Plasma lipids from portal vein and heart of high-fat-fed C57BL/6J, 129S1 and 129S6 mice

Male C57BL/6J, 129S1 and 129S6 mice were fed a 60% fat diet for 12 weeks, and plasma was taken from the portal vein, which carries blood from the gut to the liver, and from the heart. C57BL/6J mice develop obesity and insulin resistance on this diet, while the 129 strains are largely resistant. Lipids were profiled by C8 reversed-phase chromatography with positive-mode mass spectrometry.

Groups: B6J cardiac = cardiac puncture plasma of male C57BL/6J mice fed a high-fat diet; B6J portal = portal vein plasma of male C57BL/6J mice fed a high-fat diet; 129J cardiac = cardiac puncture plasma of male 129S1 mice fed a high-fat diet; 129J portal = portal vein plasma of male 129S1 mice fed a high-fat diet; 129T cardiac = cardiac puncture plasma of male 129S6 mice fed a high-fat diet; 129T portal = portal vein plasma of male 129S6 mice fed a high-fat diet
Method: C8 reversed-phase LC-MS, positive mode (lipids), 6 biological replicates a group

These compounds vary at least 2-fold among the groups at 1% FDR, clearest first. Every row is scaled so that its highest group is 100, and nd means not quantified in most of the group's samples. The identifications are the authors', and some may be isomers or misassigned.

Compound	B6J cardiac	B6J portal	129J cardiac	129J portal	129T cardiac	129T portal
DG 36:4	17	15	77	71	100	85
PE P-34:1 or PE O-34:2	24	21	87	100	88	91
Cer 18:1;O2/24:1	90	100	25	26	21	21
PC 34:4	92	100	24	28	25	25
LPC 14:0	100	99	34	36	34	34
TG 54:6	25	26	87	91	100	99
PC P-34:2 or PC O-34:3	22	23	77	77	96	100
PC P-34:1 or PC O-34:2	30	31	92	100	90	91
TG 54:5	25	43	95	90	100	99
TG 48:4	20	22	71	68	97	100
PE 36:2	33	35	85	87	100	99
PE P-36:4 or PE O-36:5	30	36	75	100	72	78
DG 38:4	30	27	100	89	94	95
PC 38:3	100	99	33	37	33	34
LPC 20:4	100	99	31	26	33	25
LPC 18:1	94	100	40	42	38	41
PC P-36:2 or PC O-36:3	32	34	95	100	86	77
PC 32:1	92	100	41	47	39	40
Cer 18:1;O2/16:0	99	100	40	41	35	35
TG 52:4	35	36	90	88	99	100
TG 49:3	30	30	84	79	100	96
PE 36:3	42	40	96	98	98	100
TG 46:3	21	20	97	83	100	96
LPE 20:4	100	85	51	36	51	35
CE 20:3	96	100	44	47	41	42
DG 34:3	28	27	99	84	100	93
DG 34:2	51	39	94	66	100	75
PE P-38:6 or PE O-38:7	39	46	87	100	71	74
PC 38:4	98	100	46	52	46	46
LPC 16:0	100	89	58	56	52	47
TG 47:2	36	63	69	88	81	100
TG 52:5	41	43	80	85	98	100
PC 30:0	95	100	44	51	50	52
TG 48:3	36	38	87	79	100	97
TG 55:3	44	39	82	73	100	92
LPE 22:6	100	85	65	41	70	43
TG 44:2	19	30	89	87	74	100
TG 49:2	45	36	96	68	100	88
TG 46:2	33	36	95	86	100	100
DG 32:1	35	32	100	72	93	92
TG 55:2	55	40	84	60	100	81

Strain dominates these rows more than blood site does. C57BL/6J plasma from both sites has higher ceramides, lysophosphatidylcholines and cholesteryl ester 20:3. In the same mice, many triglycerides, diglycerides and ether-linked PE and PC species are lower than in either 129 strain.